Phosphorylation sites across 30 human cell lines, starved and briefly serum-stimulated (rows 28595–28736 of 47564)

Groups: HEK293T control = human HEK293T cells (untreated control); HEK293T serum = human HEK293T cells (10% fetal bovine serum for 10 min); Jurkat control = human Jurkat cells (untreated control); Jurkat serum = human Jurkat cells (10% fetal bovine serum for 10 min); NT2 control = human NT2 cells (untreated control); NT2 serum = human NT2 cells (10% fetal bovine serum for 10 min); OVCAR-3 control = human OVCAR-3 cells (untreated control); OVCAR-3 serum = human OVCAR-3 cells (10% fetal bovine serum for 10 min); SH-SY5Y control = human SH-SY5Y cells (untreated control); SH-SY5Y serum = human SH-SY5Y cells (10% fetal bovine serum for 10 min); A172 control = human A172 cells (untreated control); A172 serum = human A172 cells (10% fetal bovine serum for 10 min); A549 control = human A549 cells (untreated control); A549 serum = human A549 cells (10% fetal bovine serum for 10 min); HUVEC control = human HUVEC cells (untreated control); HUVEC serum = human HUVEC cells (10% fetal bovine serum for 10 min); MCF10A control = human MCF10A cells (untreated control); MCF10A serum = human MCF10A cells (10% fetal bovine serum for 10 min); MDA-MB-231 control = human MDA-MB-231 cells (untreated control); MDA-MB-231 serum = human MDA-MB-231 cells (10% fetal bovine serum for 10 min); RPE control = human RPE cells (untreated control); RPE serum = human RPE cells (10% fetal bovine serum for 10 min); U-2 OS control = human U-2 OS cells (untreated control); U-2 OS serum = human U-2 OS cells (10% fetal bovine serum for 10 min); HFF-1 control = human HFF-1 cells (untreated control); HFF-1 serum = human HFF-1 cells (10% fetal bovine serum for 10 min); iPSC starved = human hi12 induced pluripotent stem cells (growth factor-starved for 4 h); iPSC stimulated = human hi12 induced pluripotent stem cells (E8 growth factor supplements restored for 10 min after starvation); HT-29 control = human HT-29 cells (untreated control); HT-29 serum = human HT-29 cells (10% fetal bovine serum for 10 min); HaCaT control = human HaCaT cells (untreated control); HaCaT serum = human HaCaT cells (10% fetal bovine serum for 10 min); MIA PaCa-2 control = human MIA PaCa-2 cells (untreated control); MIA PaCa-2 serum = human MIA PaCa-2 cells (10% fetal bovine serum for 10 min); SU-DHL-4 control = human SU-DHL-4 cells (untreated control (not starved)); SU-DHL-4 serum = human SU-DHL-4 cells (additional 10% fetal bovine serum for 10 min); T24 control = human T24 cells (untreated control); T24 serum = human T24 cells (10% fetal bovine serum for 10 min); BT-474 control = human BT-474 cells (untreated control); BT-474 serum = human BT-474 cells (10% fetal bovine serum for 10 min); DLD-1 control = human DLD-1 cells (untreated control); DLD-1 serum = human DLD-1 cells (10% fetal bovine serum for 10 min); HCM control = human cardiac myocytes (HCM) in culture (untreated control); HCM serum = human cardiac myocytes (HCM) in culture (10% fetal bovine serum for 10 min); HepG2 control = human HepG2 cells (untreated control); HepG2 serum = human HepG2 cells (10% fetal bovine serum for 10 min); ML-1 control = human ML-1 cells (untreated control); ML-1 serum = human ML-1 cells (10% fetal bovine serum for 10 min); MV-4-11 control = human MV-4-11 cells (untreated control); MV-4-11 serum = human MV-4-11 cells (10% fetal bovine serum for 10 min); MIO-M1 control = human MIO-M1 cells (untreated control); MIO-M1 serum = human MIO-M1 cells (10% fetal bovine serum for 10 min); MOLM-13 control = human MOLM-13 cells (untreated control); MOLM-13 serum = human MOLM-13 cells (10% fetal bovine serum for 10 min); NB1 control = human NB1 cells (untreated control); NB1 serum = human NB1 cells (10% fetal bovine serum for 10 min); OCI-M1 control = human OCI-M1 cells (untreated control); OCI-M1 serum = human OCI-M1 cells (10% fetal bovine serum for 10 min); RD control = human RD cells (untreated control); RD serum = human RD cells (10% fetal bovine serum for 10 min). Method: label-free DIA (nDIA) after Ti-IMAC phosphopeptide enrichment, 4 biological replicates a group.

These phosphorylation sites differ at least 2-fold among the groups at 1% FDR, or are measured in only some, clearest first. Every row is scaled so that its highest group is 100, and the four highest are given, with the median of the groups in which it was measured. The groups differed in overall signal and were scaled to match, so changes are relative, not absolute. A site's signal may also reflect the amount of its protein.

| gene | residue | protein id | levels |
| --- | --- | --- | --- |
| SLAIN2 | S147 | Q9P270 | MIO-M1 control (100), MIO-M1 serum (63), OVCAR-3 control (62), OCI-M1 control (59), median of 26 (37) |
| IKZF4 | S81 | Q9H2S9 | HT-29 serum (100), HCM serum (63), ML-1 control (19), RPE serum (19), median of 10 (10) |
| UBR5 | S139 | O95071 | MV-4-11 serum (100), MV-4-11 control (96), MOLM-13 control (63), OCI-M1 control (61), median of 22 (18) |
| ESYT1 | S850 | Q9BSJ8 | MOLM-13 serum (100), MOLM-13 control (74), OCI-M1 control (22), OCI-M1 serum (19), median of 10 (9) |
| RASSF6 | S179 | Q6ZTQ3 | HaCaT control (100), SU-DHL-4 serum (86), MCF10A serum (81), HaCaT serum (77), median of 12 (51) |
| RGPD4 | S1543 | Q7Z3J3 | iPSC starved (100), HaCaT serum (80), RD serum (79), HaCaT control (71), median of 16 (23) |
| IRS1 | S1145 | P35568 | U-2 OS control (100), MDA-MB-231 control (74), U-2 OS serum (73), MDA-MB-231 serum (72), median of 32 (34) |
| SRSF5 | S153 | Q13243 | HEK293T serum (100), MOLM-13 control (72), Jurkat serum (68), RD control (54), median of 22 (16) |
| AMOT | S309 | Q4VCS5 | HEK293T serum (100), HEK293T control (94), BT-474 serum (15), BT-474 control (<1) |
| SRRM1 | S781 | Q8IYB3 | HEK293T control (100), HEK293T serum (77), NT2 control (74), SH-SY5Y control (74), median of 60 (44) |
| RAP1GAP2 | Y677 | Q684P5 | A549 serum (100), MOLM-13 control (73), BT-474 serum (71), MOLM-13 serum (38), median of 16 (5) |
| MINK1 | S778 | Q8N4C8 | HaCaT control (100), HFF-1 control (85), MCF10A control (76), A172 control (68), median of 48 (25) |
| HEATR1 | S1195 | Q9H583 | MIA PaCa-2 serum (100), MCF10A serum (48), HUVEC control (32), RPE control (11), median of 14 (3) |
| MYCBP2 | S3932 | O75592 | SU-DHL-4 control (100), SU-DHL-4 serum (97), Jurkat control (35), Jurkat serum (<1) |
| BAIAP2L1 | T166 | Q9UHR4 | OVCAR-3 serum (100), OVCAR-3 control (83), U-2 OS serum (61), U-2 OS control (53), median of 12 (21) |
| BIRC2 | S260 | Q13490 | OCI-M1 serum (100), HaCaT control (84), HaCaT serum (67), T24 serum (31), median of 16 (12) |
| SIPA1L1 | S1431 | O43166 | OVCAR-3 serum (100), OVCAR-3 control (82), HT-29 serum (45), HT-29 control (41), median of 40 (18) |
| TET1 | S1845 | Q8NFU7 | iPSC starved (100), NT2 serum (77), iPSC stimulated (71), NT2 control (69), median of 12 (40) |
| UBR4 | S620 | Q5T4S7 | NT2 control (100), iPSC stimulated (93), A549 serum (89), A549 control (85), median of 60 (39) |
| SMARCAD1 | T54 | Q9H4L7 | Jurkat control (100), OVCAR-3 control (50), NT2 control (47), T24 serum (44), median of 20 (29) |
| C11orf52 | T105 | Q96A22 | BT-474 serum (100), HaCaT serum (49), HepG2 serum (48), HepG2 control (42), median of 12 (24) |
| ARVCF | S267 | O00192 | U-2 OS serum (100), iPSC stimulated (48), HUVEC serum (26), U-2 OS control (15), median of 20 (9) |
| EHD2 | T474 | Q9NZN4 | HCM control (100), HCM serum (88), HFF-1 control (72), HFF-1 serum (72), median of 6 (72) |
| DST | S2221 | Q03001 | HUVEC control (100), HFF-1 serum (98), RPE control (85), iPSC stimulated (62), median of 18 (22) |
| DMPK | S540 | Q09013 | HFF-1 serum (100), RPE serum (10), RD control (9), HFF-1 control (7), median of 8 (6) |
| BIN2 | T461 | Q9UBW5 | MV-4-11 serum (100), MV-4-11 control (64), MOLM-13 serum (43), Jurkat serum (36), median of 8 (34) |
| WASHC2A | S1144 | Q641Q2 | OCI-M1 serum (100), OCI-M1 control (98), MOLM-13 serum (75), MOLM-13 control (57), median of 30 (15) |
| TLN1 | S1589 | Q9Y490 | HFF-1 control (100), HUVEC control (98), HUVEC serum (97), HFF-1 serum (90), median of 22 (17) |
| CHD4 | S1500 | Q14839 | U-2 OS control (100), U-2 OS serum (52), OCI-M1 control (29), OCI-M1 serum (26), median of 6 (26) |
| TNS4 | S228 | Q8IZW8 | MCF10A serum (100), MCF10A control (13), HaCaT serum (5), DLD-1 control (1), median of 6 (1) |
| ODAD2 | S197 | Q5T2S8 | A172 control (100), A172 serum (90), RD control (2), RD serum (<1) |
| RIF1 | S2265 | Q5UIP0 | HEK293T control (100), NT2 control (70), Jurkat serum (59), Jurkat control (58), median of 22 (19) |
| CAD | S1859 | P27708 | A172 serum (100), MIA PaCa-2 serum (97), A172 control (94), MIA PaCa-2 control (78), median of 60 (47) |
| USP40 | S414 | Q9NVE5 | A549 control (100), HepG2 control (99), BT-474 serum (93), SH-SY5Y control (85), median of 38 (41) |
| SMARCA4 | T170 | P51532 | MV-4-11 serum (100), OCI-M1 serum (43), SH-SY5Y control (39), SH-SY5Y serum (30), median of 14 (16) |
| ZHX2 | T207 | Q9Y6X8 | SU-DHL-4 serum (100), SU-DHL-4 control (81), MOLM-13 serum (62), BT-474 control (45), median of 16 (27) |
| NRG1 | S418 | Q02297 | MIO-M1 control (100), HCM control (79), HaCaT control (60), RD serum (32), median of 8 (31) |
| DLX2 | S232 | Q07687 | ML-1 serum (100), ML-1 control (87), HEK293T serum (86), NB1 serum (85), median of 12 (52) |
| RPL24 | T52 | P83731 | MOLM-13 serum (100), MOLM-13 control (89), HCM control (17), HCM serum (<1) |
| TBC1D2 | T186 | Q9BYX2 | MCF10A serum (100), MCF10A control (65), RPE serum (50), HUVEC control (44), median of 26 (11) |
| PIAS1 | S503 | O75925 | MV-4-11 serum (100), SH-SY5Y control (99), SH-SY5Y serum (95), MV-4-11 control (90), median of 60 (54) |
| TNS1 | Y1427 | Q9HBL0 | HUVEC control (100), HUVEC serum (82), RPE control (80), HCM serum (70), median of 18 (51) |
| ROBO2 | T1240 | Q9HCK4 | HFF-1 control (100), SH-SY5Y serum (1), HFF-1 serum (<1), SH-SY5Y control (<1) |
| ZC3HC1 | S344 | Q86WB0 | HFF-1 serum (100), RPE serum (92), SH-SY5Y control (82), ML-1 serum (80), median of 58 (55) |
| RBM15B | T532 | Q8NDT2 | HUVEC serum (100), HUVEC control (99), NB1 serum (97), MIO-M1 serum (96), median of 60 (49) |
| CNKSR2 | S325 | Q8WXI2 | A549 serum (100), A549 control (80), NB1 serum (78), MIO-M1 serum (42), median of 10 (25) |
| RYBP | T215 | Q8N488 | NT2 control (100), NT2 serum (76), OCI-M1 control (44), OCI-M1 serum (29), median of 10 (13) |
| RADIL | S598 | Q96JH8 | NB1 serum (100), NB1 control (46), HEK293T serum (30), SH-SY5Y serum (14), median of 6 (14) |
| EPB41L4A | S426 | Q9HCS5 | MCF10A serum (100), OVCAR-3 serum (73), MCF10A control (59), OVCAR-3 control (43), median of 12 (20) |
| FOXP2 | S308 | O15409 | MV-4-11 serum (100), MV-4-11 control (80), HFF-1 serum (6), OCI-M1 serum (3), median of 6 (3) |
| AHNAK2 | S4894 | Q8IVF2 | T24 serum (100), RPE serum (90), U-2 OS serum (69), MCF10A serum (44), median of 14 (8) |
| PDZD2 | S692 | O15018 | MCF10A control (100), BT-474 control (82), BT-474 serum (71), MCF10A serum (63), median of 10 (41) |
| DCHS1 | S3255 | Q96JQ0 | HUVEC control (100), HUVEC serum (97), SH-SY5Y serum (60), SH-SY5Y control (57), median of 6 (57) |
| TRAPPC10 | S685 | P48553 | MV-4-11 serum (100), MV-4-11 control (91), MIO-M1 control (75), MIO-M1 serum (72), median of 18 (24) |
| EDC4 | S723 | Q6P2E9 | MIA PaCa-2 serum (100), MIA PaCa-2 control (91), HFF-1 control (83), RPE control (72), median of 60 (43) |
| SOX8 | S323 | P57073 | RD control (100), RD serum (93), NB1 control (21), NB1 serum (<1) |
| ZNF292 | S1483 | O60281 | SU-DHL-4 control (100), SU-DHL-4 serum (76), MV-4-11 control (39), MV-4-11 serum (37), median of 16 (9) |
| EPHA4 | Y602 | P54764 | MIA PaCa-2 control (100), MIA PaCa-2 serum (74), MDA-MB-231 serum (5), MDA-MB-231 control (3) |
| SRC | Y338 | P12931 | A549 control (100), A549 serum (80), RPE serum (26), RPE control (18), median of 10 (12) |
| TSHZ3 | S333 | Q63HK5 | RD control (100), RD serum (97), A172 serum (77), iPSC stimulated (72), median of 24 (40) |
| GTF2F1 | S385 and/or T389 | P35269 | HaCaT control (100), HUVEC control (94), HUVEC serum (93), HaCaT serum (80), median of 60 (39) |
| ZCCHC10 | S90 | Q8TBK6 | HepG2 control (100), HepG2 serum (88), HaCaT serum (57), HT-29 serum (45), median of 20 (25) |
| HSH2D | S251 | Q96JZ2 | MOLM-13 serum (100), MOLM-13 control (77), HT-29 control (51), HT-29 serum (20), median of 8 (18) |
| CENPF | S1905 | P49454 | SH-SY5Y serum (100), SH-SY5Y control (59), U-2 OS control (57), U-2 OS serum (42), median of 10 (15) |
| NAV3 | S1411 | Q8IVL0 | MDA-MB-231 control (100), RD serum (99), MDA-MB-231 serum (99), RD control (88), median of 10 (39) |
| COL9A2 | S329 | Q14055 | OVCAR-3 control (100), OVCAR-3 serum (97), MV-4-11 serum (27), MV-4-11 control (24), median of 12 (11) |
| CCNT2 | Y377 | O60583 | T24 control (100), MV-4-11 control (38), T24 serum (31), MV-4-11 serum (22), median of 8 (10) |
| NIN | S272 | Q8N4C6 | HEK293T control (100), HEK293T serum (56), MV-4-11 control (48), MOLM-13 serum (41), median of 14 (37) |
| ADRA1B | Y430 | P35368 | U-2 OS serum (100), OVCAR-3 serum (48), U-2 OS control (25), OVCAR-3 control (24), median of 6 (24) |
| RIPK2 | S174 | O43353 | HCM control (100), HCM serum (80), MCF10A serum (32), HUVEC serum (32), median of 14 (14) |
| AFF3 | S1105 | P51826 | SU-DHL-4 control (100), SU-DHL-4 serum (85), MOLM-13 serum (57), MOLM-13 control (54), median of 12 (10) |
| USP36 | S939 | Q9P275 | HepG2 control (100), OCI-M1 serum (74), MV-4-11 serum (63), MV-4-11 control (62), median of 46 (15) |
| ESS2 | S292 | Q96DF8 | SU-DHL-4 control (100), SU-DHL-4 serum (99), Jurkat control (95), T24 serum (93), median of 60 (45) |
| CNK3/IPCEF1 | S873 | G9CGD6 | Jurkat control (100), Jurkat serum (43), MV-4-11 control (19), MV-4-11 serum (17), median of 12 (3) |
| RPRD2 | S614 | Q5VT52 | HFF-1 serum (100), NB1 serum (96), RPE serum (95), HCM serum (83), median of 60 (43) |
| EPS15L1 | Y564 | Q9UBC2 | MDA-MB-231 serum (100), Jurkat serum (74), A172 serum (51), MDA-MB-231 control (50), median of 22 (34) |
| HUWE1 | S3797 | Q7Z6Z7 | NT2 control (100), SU-DHL-4 control (60), NT2 serum (47), HaCaT serum (39), median of 30 (12) |
| MAST3 | S793 | O60307 | SU-DHL-4 serum (100), SU-DHL-4 control (19), U-2 OS serum (10), U-2 OS control (<1) |
| MAP7D1 | S249 | Q3KQU3 | RD control (100), RD serum (79), HCM control (61), MIO-M1 control (38), median of 12 (15) |
| TCP1 | S6 | P17987 | HFF-1 control (100), HUVEC control (98), MCF10A control (96), HEK293T control (90), median of 40 (29) |
| DLG5 | S1156 | Q8TDM6 | RPE control (100), RD serum (37), MCF10A control (36), RPE serum (32), median of 24 (13) |
| TNS3 | S1199 | Q68CZ2 | ML-1 serum (100), ML-1 control (51), A549 serum (40), MCF10A serum (31), median of 14 (11) |
| ANKRD17 | S2056 | O75179 | HCM control (100), HepG2 serum (58), RPE control (57), MV-4-11 control (52), median of 32 (17) |
| NUP210 | S1881 | Q8TEM1 | Jurkat control (100), Jurkat serum (86), MOLM-13 serum (78), MOLM-13 control (50), median of 18 (21) |
| CCDC86 | S18 | Q9H6F5 | HepG2 serum (100), HepG2 control (96), A549 control (86), A549 serum (83), median of 60 (49) |
| EPS15L1 | S244 | Q9UBC2 | T24 serum (100), Jurkat control (98), OVCAR-3 serum (83), OVCAR-3 control (80), median of 36 (24) |
| MYRF | T162 | Q9Y2G1 | HT-29 control (100), HT-29 serum (90), A549 control (31), ML-1 control (19), median of 10 (9) |
| SUPT5H | S818 | O00267 | BT-474 control (100), DLD-1 control (49), SU-DHL-4 serum (47), BT-474 serum (47), median of 16 (22) |
| PHC1 | S613 | P78364 | iPSC starved (100), iPSC stimulated (69), SH-SY5Y control (52), NT2 serum (50), median of 12 (28) |
| NHS | S1574 | Q6T4R5 | A549 serum (100), T24 serum (77), DLD-1 serum (43), MDA-MB-231 serum (43), median of 8 (37) |
| MPP7 | Y417 | Q5T2T1 | BT-474 serum (100), BT-474 control (93), HaCaT control (6), HepG2 serum (1), median of 6 (1) |
| GMNN | S36 | O75496 | HEK293T control (100), HepG2 control (92), HT-29 control (91), BT-474 control (77), median of 32 (26) |
| COPA | S173 | P53621 | HaCaT serum (100), HaCaT control (96), HT-29 control (87), T24 control (86), median of 60 (52) |
| SRRM2 | S2132 | Q9UQ35 | MCF10A control (100), HepG2 serum (87), MV-4-11 serum (80), MV-4-11 control (79), median of 60 (47) |
| YTHDC2 | Y1261 | Q9H6S0 | ML-1 control (100), DLD-1 control (67), RD control (37), HEK293T control (33), median of 22 (13) |
| PEAR1 | S964 | Q5VY43 | HUVEC serum (100), HCM serum (70), HUVEC control (66), HCM control (57), median of 6 (57) |
| SRRT | T535 | Q9BXP5 | MDA-MB-231 control (100), MDA-MB-231 serum (<1) |
| PPP4R3A | S774 | Q6IN85 | MV-4-11 serum (100), HEK293T serum (98), MDA-MB-231 control (97), Jurkat serum (95), median of 60 (27) |
| ECPAS | S549 | Q5VYK3 | MOLM-13 serum (100), MOLM-13 control (78), RD serum (26), ML-1 serum (7), median of 6 (7) |
| HIVEP2 | S41 | P31629 | MDA-MB-231 control (100), HCM control (90), OCI-M1 control (89), MCF10A control (78), median of 16 (45) |
| DLG5 | S1363 | Q8TDM6 | RPE control (100), RPE serum (66), HFF-1 control (46), HaCaT serum (32), median of 14 (10) |
| SRGAP2 | T982 | O75044 | NB1 serum (100), A549 control (68), HUVEC control (65), A549 serum (52), median of 14 (26) |
| CDK6 | S317 | Q00534 | RD control (100), RD serum (83), OCI-M1 control (44), OCI-M1 serum (22), median of 8 (13) |
| TNRC6B | S1832 | Q9UPQ9 | MCF10A serum (100), Jurkat serum (73), MCF10A control (62), MOLM-13 serum (57), median of 38 (31) |
| PEAK1 | S898 | Q9H792 | HFF-1 serum (100), HUVEC serum (58), MIO-M1 serum (51), HUVEC control (49), median of 44 (15) |
| NHSL1 | S1495 | Q5SYE7 | OVCAR-3 control (100), OVCAR-3 serum (59), MCF10A serum (51), HaCaT serum (38), median of 12 (17) |
| TMEM181 | S429 | Q9P2C4 | SH-SY5Y serum (100), SH-SY5Y control (94), NB1 serum (90), NB1 control (86), median of 18 (39) |
| PPP4R3A | S127 | Q6IN85 | U-2 OS serum (100), MV-4-11 control (51), OCI-M1 control (47), SU-DHL-4 serum (46), median of 32 (21) |
| ELAC2 | S205 | Q9BQ52 | MDA-MB-231 serum (100), MDA-MB-231 control (97), SU-DHL-4 control (87), RPE control (84), median of 18 (56) |
| CREB5 | T59 | Q02930 | U-2 OS serum (100), U-2 OS control (34), NB1 serum (16), HEK293T serum (10), median of 8 (7) |
| HSPB1 | S187 | P04792 | MIO-M1 serum (100), MIO-M1 control (79), HUVEC control (51), ML-1 control (43), median of 10 (33) |
| OFD1 | S720 | O75665 | OVCAR-3 control (100), iPSC starved (89), iPSC stimulated (86), NT2 control (81), median of 30 (33) |
| LUZP1 | S878 | Q86V48 | NT2 control (100), iPSC starved (67), MIO-M1 control (63), iPSC stimulated (51), median of 14 (29) |
| FASN | T827 | P49327 | DLD-1 serum (100), MOLM-13 serum (41), BT-474 serum (33), MOLM-13 control (27), median of 20 (11) |
| FGD2 | S48 | Q7Z6J4 | SU-DHL-4 control (100), SU-DHL-4 serum (93), MV-4-11 serum (42), MV-4-11 control (41), median of 8 (16) |
| LAMTOR1 | S42 | Q6IAA8 | OCI-M1 serum (100), OCI-M1 control (77), ML-1 serum (22), ML-1 control (19), median of 22 (9) |
| TMEM209 | S248 | Q96SK2 | DLD-1 serum (100), OCI-M1 serum (98), RD control (78), OCI-M1 control (71), median of 28 (32) |
| ATG9A | S543 | Q7Z3C6 | RPE serum (100), RPE control (73), NB1 control (48), HUVEC serum (43), median of 18 (28) |
| SORBS3 | S544 | O60504 | iPSC stimulated (100), iPSC starved (90), NT2 serum (23), A172 control (19), median of 16 (13) |
| XRCC5 | S244 | P13010 | SU-DHL-4 control (100), SU-DHL-4 serum (93), MOLM-13 serum (25), MOLM-13 control (16), median of 6 (16) |
| KIF26A | S885 | Q9ULI4 | NB1 control (100), NB1 serum (96), SH-SY5Y control (67), SH-SY5Y serum (59), median of 8 (9) |
| ZNF462 | S2244 | Q96JM2 | NB1 control (100), NB1 serum (53), SH-SY5Y serum (52), RD serum (39), median of 14 (22) |
| JPT1 | S131 | Q9UK76 | NB1 control (100), NB1 serum (99), A172 serum (94), A172 control (91), median of 60 (45) |
| AHNAK2 | T470 | Q8IVF2 | HFF-1 control (100), HUVEC serum (35), MCF10A serum (25), HUVEC control (1), median of 6 (1) |
| ZNF711 | S459 | Q9Y462 | SU-DHL-4 control (100), SU-DHL-4 serum (92), HEK293T control (26), SH-SY5Y serum (25), median of 10 (11) |
| MAGEB6 | S152 | Q8N7X4 | ML-1 serum (100), ML-1 control (80), U-2 OS control (35), U-2 OS serum (34), median of 6 (34) |
| CCNK | S11 | O75909 | SU-DHL-4 control (100), NT2 serum (65), NT2 control (64), SH-SY5Y control (34), median of 14 (13) |
| SREK1 | T151 | Q8WXA9 | ML-1 control (100), ML-1 serum (92), DLD-1 serum (67), HT-29 control (63), median of 20 (29) |
| MCPH1 | S333 | Q8NEM0 | MOLM-13 control (100), MOLM-13 serum (90), NT2 control (82), NT2 serum (68), median of 26 (34) |
| SHTN1 | T487 | A0MZ66 | OCI-M1 serum (100), OCI-M1 control (85), BT-474 serum (79), Jurkat control (69), median of 12 (36) |
| PCDH10 | T1012 | Q9P2E7 | MIO-M1 control (100), A172 control (48), MIO-M1 serum (37), RPE control (32), median of 6 (32) |
| CTNNA2 | S901 | P26232 | A172 control (100), SH-SY5Y control (86), SH-SY5Y serum (84), NB1 control (62), median of 12 (23) |
| CUX2 | S152 | O14529 | SH-SY5Y serum (100), SH-SY5Y control (99), NB1 control (44), NB1 serum (21), median of 6 (21) |
| PPP1R12B | Y744 | O60237 | HepG2 serum (100), HepG2 control (50), MV-4-11 serum (44), MV-4-11 control (35), median of 26 (12) |
| RBBP6 | S772 | Q7Z6E9 | RD control (100), SU-DHL-4 serum (70), HEK293T control (67), RD serum (64), median of 54 (23) |
| LARP1 | S584 | Q6PKG0 | HCM serum (100), MCF10A serum (95), ML-1 serum (65), HCM control (34), median of 20 (7) |
| RGPD4 | S1487 | Q7Z3J3 | HaCaT control (100), SU-DHL-4 serum (83), SU-DHL-4 control (80), NT2 control (54), median of 20 (17) |
| ERI2 | S302 | A8K979 | MOLM-13 serum (100), MOLM-13 control (96), OCI-M1 control (55), OCI-M1 serum (49), median of 14 (30) |
| ULK1 | S761 | O75385 | BT-474 serum (100), NT2 control (47), HUVEC serum (46), RD serum (45), median of 12 (41) |
| POU2F2 | S366 | P09086 | SU-DHL-4 control (100), SU-DHL-4 serum (94), MV-4-11 control (5), MOLM-13 serum (4), median of 6 (4) |
| PKP4 | S327 | Q99569 | HT-29 serum (100), OVCAR-3 serum (98), T24 serum (81), OVCAR-3 control (76), median of 14 (32) |
| RB1CC1 | S266 | Q8TDY2 | SU-DHL-4 serum (100), OVCAR-3 serum (99), OVCAR-3 control (83), SU-DHL-4 control (83), median of 24 (17) |